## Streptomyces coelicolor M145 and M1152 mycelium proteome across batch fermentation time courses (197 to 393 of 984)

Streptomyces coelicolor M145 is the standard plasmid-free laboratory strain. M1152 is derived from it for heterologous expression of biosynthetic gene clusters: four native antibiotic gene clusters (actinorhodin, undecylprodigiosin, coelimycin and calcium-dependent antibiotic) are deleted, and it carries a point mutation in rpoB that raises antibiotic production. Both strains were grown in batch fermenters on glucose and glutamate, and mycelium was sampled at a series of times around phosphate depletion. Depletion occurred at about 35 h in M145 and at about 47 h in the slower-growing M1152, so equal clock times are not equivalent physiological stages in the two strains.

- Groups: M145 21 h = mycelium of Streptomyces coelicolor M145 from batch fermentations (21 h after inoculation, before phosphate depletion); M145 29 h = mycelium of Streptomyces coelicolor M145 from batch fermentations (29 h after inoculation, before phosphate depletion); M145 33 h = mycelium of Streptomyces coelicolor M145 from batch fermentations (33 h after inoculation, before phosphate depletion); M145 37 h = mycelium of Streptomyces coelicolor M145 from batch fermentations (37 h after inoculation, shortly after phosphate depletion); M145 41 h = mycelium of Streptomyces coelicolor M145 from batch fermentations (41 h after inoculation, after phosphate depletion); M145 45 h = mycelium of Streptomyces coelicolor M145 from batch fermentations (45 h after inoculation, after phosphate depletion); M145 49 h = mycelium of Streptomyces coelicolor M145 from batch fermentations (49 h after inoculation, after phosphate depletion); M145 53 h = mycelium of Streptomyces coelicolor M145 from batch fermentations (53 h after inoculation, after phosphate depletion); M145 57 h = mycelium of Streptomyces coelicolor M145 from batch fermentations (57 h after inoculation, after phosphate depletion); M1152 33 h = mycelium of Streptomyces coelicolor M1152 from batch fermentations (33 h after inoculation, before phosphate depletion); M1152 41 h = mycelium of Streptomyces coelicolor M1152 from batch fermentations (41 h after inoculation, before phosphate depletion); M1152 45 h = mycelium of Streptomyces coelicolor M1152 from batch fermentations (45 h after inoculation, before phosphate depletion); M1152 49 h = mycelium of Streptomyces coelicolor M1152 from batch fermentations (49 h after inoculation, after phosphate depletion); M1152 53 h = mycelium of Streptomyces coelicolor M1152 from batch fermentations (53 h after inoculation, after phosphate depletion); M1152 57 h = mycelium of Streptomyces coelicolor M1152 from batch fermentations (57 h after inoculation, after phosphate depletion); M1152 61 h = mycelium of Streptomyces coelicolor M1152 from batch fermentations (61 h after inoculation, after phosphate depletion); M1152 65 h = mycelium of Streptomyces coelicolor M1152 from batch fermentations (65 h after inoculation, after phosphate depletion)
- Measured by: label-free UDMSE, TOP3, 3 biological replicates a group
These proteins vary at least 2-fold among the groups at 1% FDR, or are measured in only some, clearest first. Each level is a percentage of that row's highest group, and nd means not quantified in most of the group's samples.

gene_or_accession	protein_name	M145 21 h	M145 29 h	M145 33 h	M145 37 h	M145 41 h	M145 45 h	M145 49 h	M145 53 h	M145 57 h	M1152 33 h	M1152 41 h	M1152 45 h	M1152 49 h	M1152 53 h	M1152 57 h	M1152 61 h	M1152 65 h
SCO0204	putative luxR family two-component response regulator	28	61	74	78	80	74	81	68	57	62	90	96	100	97	100	88	84
SCO1849	cobalamin biosynthesis protein.	90	89	90	84	37	43	35	24	14	100	93	58	58	57	41	41	38
SCO2831	probable amino acid ABC transporter protein_ ATP- binding component.	99	87	100	89	75	70	61	54	24	24	35	24	35	18	19	19	23
SCO5465	Pyrroline-5-carboxylate reductase catalytic N-terminal domain-containing protein	8	100	48	60	33	23	33	21	nd	21	23	24	21	17	17	17	12
SCO6264	reductase	20	34	32	34	62	73	92	75	100	47	55	43	39	39	38	43	44
SCO3623	putative transcriptional regulator	nd	nd	14	32	42	49	67	53	100	21	17	24	29	50	57	63	64
SCO4087	phosphoribosylformylglycinamidine cyclo-ligase	81	80	76	90	83	100	92	81	71	36	35	34	36	38	45	42	42
SCO5291	hypothetical protein	100	75	74	75	56	47	43	39	38	90	49	37	34	24	19	25	nd
SCO4881	putative polysaccharide biosynthesis related protein	nd	nd	nd	89	97	98	96	100	99	nd	nd	nd	38	86	90	91	92
SCO1388	putative mannose-1-phosphate guanyltransferase	29	47	27	25	35	43	56	53	51	47	60	62	71	83	93	98	100
SCO5834	putative membrane protein	45	100	45	27	22	20	22	21	23	17	19	17	17	16	16	18	15
SCO2158	putative kinase	45	46	51	47	47	43	37	40	40	100	86	76	69	72	75	78	77
SCO6713	putative transcriptional regulator	nd	nd	nd	21	19	27	38	75	100	28	23	25	25	25	25	21	20
SCO4873	Class I SAM-dependent methyltransferase	nd	nd	nd	25	55	66	86	100	98	nd	nd	nd	nd	35	52	59	68
SCO1655	putative lipoprotein oligopeptide binding protein	100	56	46	43	40	33	34	28	23	70	54	53	46	42	42	42	41
nuoB1	NADH-quinone oxidoreductase subunit B 1	nd	19	17	31	40	42	48	85	98	41	53	53	63	76	68	100	95
SCO5843	Phosphodiesterase	100	88	8	86	9	8	6	6	11	7	8	8	8	7	4	6	5
purH	Bifunctional purine biosynthesis protein PurH	100	88	88	80	72	60	49	37	32	62	67	67	67	62	56	55	51
SCO0922	putative reductase iron-sulfur protein	15	68	80	100	89	80	80	59	66	47	64	79	86	68	95	63	87
SCO4266	putative oxidoreductase	nd	nd	nd	nd	nd	7	22	60	100	nd	nd	nd	nd	nd	nd	nd	nd
SCO3147	putative ABC transporter ATP-binding subunit	9	45	87	64	9	80	17	100	96	10	9	8	8	8	7	8	7
SCO2026	putative glutamate synthase large subunit	76	100	35	24	18	16	19	19	20	22	13	12	10	14	15	12	11
carA	Carbamoyl phosphate synthase small chain	100	59	52	49	44	38	40	36	35	63	50	48	46	41	36	31	33
SCO0203	putative two-component sensor	63	100	49	40	42	25	21	21	21	94	87	19	19	18	18	21	17
SCO7586	putative oxidoreductase	15	100	78	32	17	21	33	40	50	9	nd	nd	9	nd	10	13	nd
SCO0398	putative glycosyl transferase	nd	nd	17	31	57	100	86	57	100	28	50	53	51	68	46	51	96
SCO2900	putative membrane protein.	33	46	66	83	93	96	100	97	98	49	62	61	66	77	84	87	92
SCO2065	DUF2252 domain-containing protein	15	24	23	30	48	46	47	48	59	26	41	52	44	58	76	87	100
SCO5838	putative protease	39	62	62	71	74	71	63	60	60	96	100	99	96	96	96	96	90
SCO2770	agmatinase	26	33	37	52	56	86	76	88	100	41	52	56	59	73	88	95	93
SCO6225	putative secreted protein	63	100	78	69	39	38	36	25	35	88	84	nd	11	nd	11	nd	nd
SCO3342	putative glycine-rich secreted protein	14	20	35	57	71	79	100	77	43	68	62	55	56	86	87	60	73
secF	Protein translocase subunit SecF	100	44	37	34	16	19	26	16	16	45	20	17	16	17	15	14	16
SCO4534	putative membrane protein	100	62	45	33	22	14	14	24	20	37	36	28	35	12	10	10	11
SCO3210	putative 2-dehydro-3-deoxyheptonate aldolase	100	77	7	7	4	nd	nd	nd	nd	5	7	6	7	7	6	8	9
SCO2893	DUF1707 domain-containing protein	65	100	11	11	8	13	9	nd	nd	13	16	13	13	14	nd	18	20
SCO5022	putative lipoprotein	100	86	28	nd	nd	23	12	22	25	27	21	24	19	15	23	19	29
SCO5686	putative lipoprotein	42	34	46	57	66	100	76	61	81	21	12	22	18	44	47	64	48
SCO3328	Helix-turn-helix domain-containing protein	nd	nd	nd	28	30	36	36	37	33	21	50	65	88	82	100	91	43
SCO5605	Uncharacterized protein	nd	20	28	39	42	68	100	96	92	10	23	26	28	22	19	21	17
SCO3247	putative acyl CoA oxidase	16	nd	nd	21	53	76	87	88	100	16	nd	19	17	21	nd	nd	nd
SCO0769	putative aldo/keto reductase	29	38	43	50	57	58	51	49	55	55	68	74	73	89	83	100	93
SCO0596	putative DNA-binding protein	14	48	49	63	79	87	92	100	95	nd	nd	nd	nd	nd	nd	nd	nd
SCO5293	putative oxygenase subunit	80	65	63	55	52	50	50	47	50	100	67	52	50	47	43	37	35
SCO3401	putative hydroxymethyldihydropteridine pyrophosphokinase	10	27	38	27	100	49	61	45	59	24	18	36	27	44	57	85	61
SCO2275	putative lipoprotein.	41	15	nd	20	28	39	51	58	59	22	34	45	50	62	91	100	100
SCO4498	putative proton transport protein	54	71	74	89	91	100	100	14	90	16	55	51	55	5	88	7	7
bioB	Biotin synthase	78	100	67	38	36	42	36	38	43	42	33	28	26	22	24	34	31
SCO4581	Hydrolase	nd	45	65	52	77	75	100	67	64	22	15	17	23	30	21	nd	nd
glnA	Glutamine synthetase	100	71	63	59	61	53	49	45	40	26	38	40	40	41	42	38	42
SCO4837	serine hydroxymethyltransferase	90	68	66	60	54	48	44	40	36	100	86	81	74	71	65	65	62
leuA	2-isopropylmalate synthase	100	53	42	34	30	24	23	30	27	86	56	48	36	30	29	28	22
SCO6493	VOC domain-containing protein	33	50	58	72	71	71	60	66	56	64	89	92	94	100	97	100	90
SCO6198	putative secreted protein	18	15	20	22	18	26	34	46	49	70	86	72	77	87	97	81	100
SCO0805	putative prolyl aminopeptidase.	34	48	45	41	38	33	32	33	35	100	93	78	69	81	79	77	79
SCO6095	putative ABC transporter ATP-binding protein	100	77	76	59	38	35	29	27	30	86	53	36	39	25	nd	nd	25
SCO5969	Nucleotide pyrophosphohydrolase	nd	nd	nd	nd	nd	6	45	100	87	nd	nd	nd	nd	nd	nd	nd	nd
nrdJ	Vitamin B12-dependent ribonucleotide reductase	80	100	90	48	31	31	25	25	26	52	37	37	32	17	17	17	13
SCO4923	Nucleoside triphosphate pyrophosphatase	nd	6	10	nd	nd	nd	nd	nd	nd	nd	nd	nd	72	100	88	61	95
SCO3999	putative lipoprotein	100	55	41	23	26	15	17	nd	nd	52	44	40	32	21	18	18	18
SCO7269	DinB-like domain-containing protein	13	24	20	30	26	47	80	72	84	19	30	44	43	89	96	100	83
SCO2691	Uncharacterized protein	35	13	10	17	31	32	100	36	59	15	16	9	12	10	14	14	28
SCO4651	Putative lipoprotein SCO4651	29	9	91	81	88	80	54	77	100	47	42	33	32	22	64	21	28
SCO4251	putative secreted protein	100	65	52	59	42	46	36	38	37	21	25	27	28	28	28	21	18
SCO3948	putative two component sensor	6	5	3	4	4	4	3	3	3	9	10	12	9	95	94	69	100
SCO5837	zinc protease	42	64	70	67	64	61	57	52	44	90	91	89	96	95	97	100	100
SCO2519	putative integral membrane protein	nd	nd	nd	12	14	77	83	100	99	nd	nd	nd	nd	18	nd	19	nd
SCO4493	putative asnC-family transcriptional regulator	27	42	61	62	75	72	77	68	61	72	82	88	83	92	95	100	83
SCO6431	putative peptide synthase	29	20	19	20	28	39	30	30	43	100	97	90	72	44	63	51	48
SCO1790	Tetratricopeptide repeat protein	100	80	nd	4	5	28	7	nd	nd	nd	nd	nd	nd	4	nd	4	nd
SCO0213	putative nitrate/nitrite transporter protein	18	49	67	59	56	42	41	32	25	56	95	100	88	77	56	48	43
SCO1623	FAD-binding FR-type domain-containing protein	100	61	36	25	23	31	17	23	23	56	39	43	50	35	28	28	23
SCO1815	probable 3-oxacyl-(acyl-carrier-protein) reductase	100	63	61	52	45	42	37	41	42	90	67	69	66	72	64	56	57
SCO5569	Cell division initiation protein	23	15	nd	38	47	65	69	57	100	31	nd	10	22	22	nd	15	nd
SCO6446	N-acetyltransferase domain-containing protein	92	18	37	44	59	67	90	92	100	31	42	41	40	50	60	57	59
tap	Tripeptidyl aminopeptidase	100	20	19	21	36	46	31	48	51	33	37	36	32	34	35	37	34
fabH1	Beta-ketoacyl-[acyl-carrier-protein] synthase III 1	100	22	29	26	27	21	23	23	29	49	45	42	39	35	36	35	31
SCO4256	putative hydrolytic protein	66	81	100	68	69	68	57	60	53	24	28	41	37	51	42	39	38
SCO5578	putative sugar transporter	100	41	38	25	23	22	15	19	16	9	nd	nd	nd	nd	nd	nd	nd
SCO1627	putative ATP-GTP binding protein	19	23	28	38	34	39	50	57	58	45	57	56	62	65	57	92	100
rpmE	Large ribosomal subunit protein bL31	85	89	97	87	86	75	68	49	35	100	92	88	95	85	84	85	91
SCO2822	putative decarboxylase	39	38	39	44	49	60	54	52	56	20	24	26	32	73	82	94	100
argH	Argininosuccinate lyase	86	85	80	64	58	46	41	34	26	100	75	67	65	58	54	50	52
SCO7631	putative secreted protein	13	55	52	66	66	74	68	74	100	51	46	47	56	55	67	82	67
SCO5836	DNA gyrase-like protein	29	69	72	84	100	81	97	79	95	56	55	55	28	28	23	20	21
SCO5513	acetolactate synthase small subunit	100	96	90	93	96	91	81	79	75	54	47	31	32	36	40	39	30
SCO5535	putative carboxyl transferase	89	60	47	42	40	33	33	51	69	83	63	73	66	90	93	100	93
SCO4242	putative membrane protein	100	72	52	38	40	50	38	38	31	42	18	26	24	22	24	15	19
SCO5515	probable D-3-phosphoglycerate dehydrogenase	78	95	100	94	83	71	60	56	53	73	64	54	50	52	50	49	46
SCO1745	putative two-component system response regulator	100	9	20	nd	nd	12	13	21	19	35	11	nd	nd	10	11	nd	nd
arc	Proteasome-associated ATPase	20	27	34	48	71	71	96	100	92	16	20	23	25	38	45	51	51
SCO1952	Nucleotide-binding protein SCO1952	31	38	47	63	81	89	87	90	100	53	74	79	83	82	94	96	87
SCO4246	Gp5/Type VI secretion system Vgr protein OB-fold domain-containing protein	97	38	89	51	59	77	82	74	100	16	19	34	21	29	38	39	44
SCO2447	Trypsin-co-occurring domain-containing protein	24	37	37	43	51	58	68	100	71	41	61	49	72	54	82	58	71
SCO0546	pyruvate carboxylase	29	35	35	40	43	45	57	74	100	37	41	45	45	50	56	65	73
SCO2828	probable amino acid ABC transporter protein_ solute-binding component.	79	51	63	46	75	100	45	55	62	31	23	nd	nd	nd	nd	nd	12
SCO7523	putative chaperone	100	22	14	13	11	19	15	14	15	26	21	22	20	26	25	28	26
SCO3407	Zinc-dependent metalloprotease	40	32	44	38	54	60	66	76	87	41	45	56	56	69	75	100	99
SCO3929	Tetratricopeptide repeat protein	26	27	37	37	53	57	59	59	64	39	51	66	70	88	96	99	100
SCO7655	putative oxidoreductase	38	52	62	66	62	71	61	59	61	91	92	88	93	100	97	90	89
SCO2592	Exopolysaccharide phosphotransferase SCO2592	89	99	100	72	58	48	56	52	47	95	90	96	87	67	50	41	39
SCO3196	putative fructose-specific permease	100	34	32	24	29	22	29	30	69	53	28	22	19	16	22	22	26
SCO5747	putative regulatory protein	18	29	86	85	94	97	88	83	100	98	93	84	85	88	79	88	78
SCO1337	putative oxidoreductase	20	22	53	74	99	81	100	67	50	58	74	69	68	67	67	67	57
SCO4775	serine/threonine protein kinase	32	100	21	14	12	23	18	19	18	18	12	14	14	13	11	12	13
whiA	Probable cell division protein WhiA	21	100	15	14	10	12	14	20	19	15	11	14	12	12	11	11	8
glnE	Bifunctional glutamine synthetase adenylyltransferase/adenylyl-removing enzyme	nd	nd	nd	13	33	59	50	74	100	nd	nd	nd	nd	nd	nd	nd	nd
SCO4006	putative fatty acid CoA ligase	92	38	31	36	32	36	37	32	30	91	96	88	100	80	92	83	99
SCO0186	putative phytoene dehydrogenase (phytoene desaturase) (putative secreted protein)	29	26	32	39	63	89	100	90	97	28	35	55	63	74	69	76	91
glnD	Bifunctional uridylyltransferase/uridylyl-removing enzyme	100	36	19	17	19	24	nd	24	29	19	nd	nd	16	27	25	29	22
SCO2806	putative mutase	58	25	59	54	82	68	100	86	93	35	26	33	29	25	28	28	22
SCO0216	nitrate reductase alpha chain NarG2	28	84	97	100	83	87	71	66	59	50	81	99	95	92	81	72	67
SCO4963	putative ABC transporter ATP-binding protein	100	47	54	40	39	33	37	27	23	71	57	63	58	52	44	41	55
SCO6280	putative regulatory protein	nd	39	55	73	78	81	100	85	100	nd	34	30	35	24	39	nd	nd
SCO1453	Luciferase-like domain-containing protein	16	15	16	28	29	57	48	100	62	20	22	20	34	40	41	47	37
SCO2067	putative membrane protein	41	100	82	54	53	55	46	44	50	51	39	36	36	37	35	31	31
SCO5583	ammonium transporter	100	12	nd	nd	nd	nd	nd	nd	nd	nd	nd	nd	nd	nd	nd	nd	nd
SCO3092	putative oxidoreductase	100	79	81	72	76	86	85	83	73	56	52	46	43	41	43	43	41
SCO2062	NYN domain-containing protein	7	nd	nd	nd	nd	6	36	85	100	nd	nd	nd	nd	nd	nd	nd	nd
SCO4109	putative oxidoreductase	13	100	71	73	60	98	47	74	94	15	nd	nd	nd	18	nd	nd	nd
SCO5091	cyclase	nd	nd	nd	nd	nd	nd	13	71	100	nd	nd	nd	nd	nd	nd	nd	nd
SCO0852	putative aldolase	30	35	34	46	41	47	44	40	37	63	73	83	85	100	91	79	79
SCO3617	DUF5063 domain-containing protein	26	52	77	99	88	94	66	77	77	51	63	59	67	100	95	93	82
SCO5878	polyketide synthase RedX	36	31	34	38	49	61	84	80	100	21	31	21	29	31	33	30	nd
SCO2257	probable ABC transporter_ ATP-binding component.	nd	28	31	32	43	42	45	100	77	23	37	40	37	40	81	72	75
SCO2978	putative secreted protein	13	26	25	37	70	73	92	90	100	52	52	66	50	49	67	65	76
SCO6061	putative oxidoreductase	32	100	79	69	74	62	55	52	45	47	53	65	74	90	88	84	98
SCO0996	putative lipoprotein	99	57	69	60	67	84	81	74	100	41	31	29	33	27	32	38	30
argF	Ornithine carbamoyltransferase	100	98	65	42	41	39	31	38	38	44	37	36	34	30	32	29	25
SCO6834	putative thioredoxin reductase.	100	16	15	nd	nd	nd	17	19	22	15	nd	14	27	11	nd	nd	nd
SCO4817	putative serine/threonine protein kinase	9	39	100	47	30	17	19	16	14	35	62	52	59	27	16	15	13
SCO1254	putative adenylosuccino lyase	100	68	67	58	47	39	35	41	41	59	48	43	40	38	37	37	36
SCO4689	Cupin type-2 domain-containing protein	25	42	82	83	85	80	74	80	65	47	81	90	100	93	86	84	85
SCO1152	putative helicase	24	94	83	78	85	81	100	88	92	24	25	23	26	28	26	27	22
SCO3286	putative secreted protein	27	42	48	48	55	56	71	65	72	100	66	59	50	49	64	66	62
SCO6622	putative ATP/GTP binding protein	100	22	18	17	18	19	19	18	19	34	45	39	39	44	40	42	40
SCO5061	putative ATP/GTP binding protein	100	89	46	42	41	38	36	35	29	44	42	41	39	37	38	34	34
SCO1777	Trehalase	9	98	23	100	4	4	35	nd	nd	9	19	7	7	6	6	6	5
guaA	GMP synthase [glutamine-hydrolyzing]	100	44	54	20	20	15	17	15	14	51	13	13	12	13	13	12	12
SCO5692	putative transcriptional regulator	nd	nd	nd	87	100	93	87	85	85	nd	41	22	36	29	33	39	40
SCO5029	putative secreted protein	6	14	35	15	15	17	10	20	100	nd	nd	nd	nd	nd	nd	nd	nd
SCO2462	putative sugar kinase (fragment)	100	16	13	13	13	15	14	13	12	8	11	12	12	12	11	9	11
SCO2880	conserved hypothetical protein SCE6.17.	61	93	100	81	80	74	71	66	52	51	38	39	41	38	36	33	35
purL	Phosphoribosylformylglycinamidine synthase subunit PurL	100	64	62	50	43	39	40	39	37	61	59	60	65	55	53	45	45
SCO2885	Carboxymuconolactone decarboxylase-like domain-containing protein	nd	nd	nd	nd	nd	nd	25	nd	nd	32	66	77	68	71	95	100	65
SCO7763	putative membrane protein	nd	72	95	85	100	66	68	99	80	nd	nd	nd	nd	nd	nd	18	nd
ahcY	Adenosylhomocysteinase	48	57	69	74	90	91	88	90	91	73	80	83	81	94	94	97	100
SCO6549	Methyltransferase domain-containing protein	nd	25	nd	29	40	35	24	39	38	54	48	70	86	62	96	93	100
pyrC	Dihydroorotase	100	40	35	33	33	35	40	45	38	39	36	40	40	36	37	36	36
prs	Ribose-phosphate pyrophosphokinase	74	67	67	59	59	57	50	39	34	96	100	91	91	89	86	87	76
SCO4272	putative mutT-like protein	nd	nd	nd	20	42	41	55	70	100	nd	nd	nd	8	28	36	51	48
ribH	6,7-dimethyl-8-ribityllumazine synthase	26	58	28	38	57	34	54	38	49	55	90	84	79	97	100	89	85
SCO3182	UTP-glucose-1-phosphate uridylyltransferase	75	76	92	100	95	78	71	61	57	56	49	53	53	51	48	46	47
glnA2	Gamma-glutamylpolyamine synthetase GlnA2	100	40	36	34	36	38	28	38	32	43	32	36	33	39	43	45	47
SCO5655	putative aminotransferase	35	28	52	54	40	47	23	23	39	59	77	82	89	92	89	100	86
SCO5679	putative aldehyde dehydrogenase	19	29	25	26	34	41	36	47	100	17	17	15	15	35	44	38	48
SCO4878	putative glycosyltransferase	nd	nd	nd	57	53	63	59	72	100	24	nd	nd	30	50	67	79	73
obg	GTPase Obg	20	25	34	39	100	95	85	72	35	29	28	28	31	29	26	28	25
SCO6753	putative nucleotide sugar-1-phosphate transferase	93	100	85	82	69	55	52	37	35	92	82	87	81	68	60	45	47
SCO4033	putative membrane protein	87	100	50	35	21	30	20	22	13	48	35	28	30	11	16	17	nd
SCO5479	oligopeptide ABC transporter ATP-binding protein	64	62	68	68	83	97	100	93	92	57	52	49	48	49	51	56	59
dnaJ1	Chaperone protein DnaJ 1	7	5	nd	nd	3	nd	nd	nd	nd	5	4	100	4	3	nd	nd	3
SCO0913	hypothetical protein	28	47	53	61	74	88	71	100	93	42	51	55	54	55	84	86	87
SCO2847	putative oxidoreductase.	65	27	37	41	36	37	33	38	43	100	73	64	60	60	73	61	68
SCO4411	putative calcium binding protein	27	41	38	61	87	68	100	88	88	38	47	45	54	58	73	73	90
SCO3633	putative ABC transporter ATP-binding protein	19	25	57	81	76	81	83	77	100	30	46	52	57	57	62	64	63
ptsI	Phosphoenolpyruvate-protein phosphotransferase	30	61	64	71	59	71	81	74	100	30	35	35	39	37	39	36	37
sti1	Subtilase-type protease inhibitor	nd	7	15	10	21	38	52	73	33	11	27	28	39	57	67	68	100
hemA	Glutamyl-tRNA reductase	84	92	74	51	25	50	47	40	86	90	92	100	100	71	68	49	48
SCO2996	putative ABC transporter ATP-binding protein	58	55	78	27	27	46	26	25	29	100	92	83	88	87	65	67	61
SCO2390	3-oxoacyl-[acyl-carrier-protein] synthase II	100	69	53	47	49	45	34	39	38	76	76	82	77	84	75	69	73
pgi2	Glucose-6-phosphate isomerase 2	33	47	58	54	66	76	92	99	100	61	45	46	37	41	47	45	40
SCO5390	putative alkanal monooxygenase (luciferase)	43	92	100	49	36	39	34	39	33	52	46	40	33	25	30	26	28
SCO3899	Myo-inositol-1-phosphate synthase GAPDH-like domain-containing protein	100	89	92	79	82	73	64	55	44	91	90	82	81	74	68	70	65
SCO6155	pyruvate dehydrogenase	40	34	39	40	44	41	42	49	42	74	78	71	75	80	84	100	99
SCO4428	putative secreted protein	nd	nd	nd	26	29	31	36	31	50	nd	16	25	nd	60	73	90	100
secA	Protein translocase subunit SecA	57	77	70	72	63	54	50	45	48	100	92	94	94	89	82	81	82
SCO2120	putative two-component system regulator	55	47	48	45	93	94	100	74	92	17	25	29	nd	nd	nd	nd	nd
SCO4590	Glyoxalase-like domain-containing protein	21	29	23	21	27	nd	nd	nd	nd	99	46	91	98	85	88	87	100
SCO6003	putative DNA-binding protein	100	58	68	25	18	24	30	53	56	21	13	20	18	25	24	27	25
SCO6078	putative alpha amylase	3	8	10	12	13	10	12	8	10	8	11	100	9	12	12	12	12
SCO1774	putative regulatory protein	nd	55	nd	65	9	68	68	75	100	10	8	nd	nd	nd	nd	nd	nd
SCO2785	conserved hypothetical protein	77	74	70	91	100	17	24	19	54	82	83	76	77	80	86	77	89
SCO0197	Pyridoxamine 5'-phosphate oxidase family protein	nd	44	74	87	84	59	64	48	39	28	59	73	89	100	80	75	59
SCO5176	putative reductase	30	24	98	100	88	87	77	25	25	27	22	26	24	23	26	26	28
SCO1443	putative riboflavin synthase	81	13	20	28	44	67	83	72	100	30	43	34	38	50	50	57	79
rplI	Large ribosomal subunit protein bL9	74	76	73	64	64	53	51	45	38	100	76	73	72	70	64	52	49
SCO2625	Uncharacterized N-acetyltransferase SCO2625	26	67	61	72	73	74	13	15	18	98	88	100	36	48	43	47	39
SCO4340	putative integrase	48	26	25	17	23	75	46	40	100	20	16	21	22	36	31	52	35
SCO4295	cold shock protein	58	53	41	45	46	58	65	66	63	84	87	93	100	98	99	85	88
SCO0705	SAM-dependent methyltransferase	45	50	54	64	83	86	92	91	93	80	87	90	88	88	90	97	100
thiC	Phosphomethylpyrimidine synthase	84	100	95	84	85	58	59	42	35	75	72	70	59	76	62	55	50
SCO7706	putative DNA-binding protein	nd	62	nd	nd	38	43	42	46	37	nd	100	94	94	86	80	81	85
SCO6349	putative transcriptional regulator	nd	63	49	44	39	27	29	28	27	100	83	71	65	48	40	42	40
infC	Translation initiation factor IF-3	77	71	79	80	66	64	56	48	49	100	87	88	80	72	66	63	62
SCO0906	Pyridoxamine 5'-phosphate oxidase N-terminal domain-containing protein	100	34	27	14	17	16	nd	16	21	19	15	19	19	21	nd	nd	13
SCO4173	Uncharacterized protein	57	48	74	94	100	96	76	34	17	51	50	28	45	48	45	47	42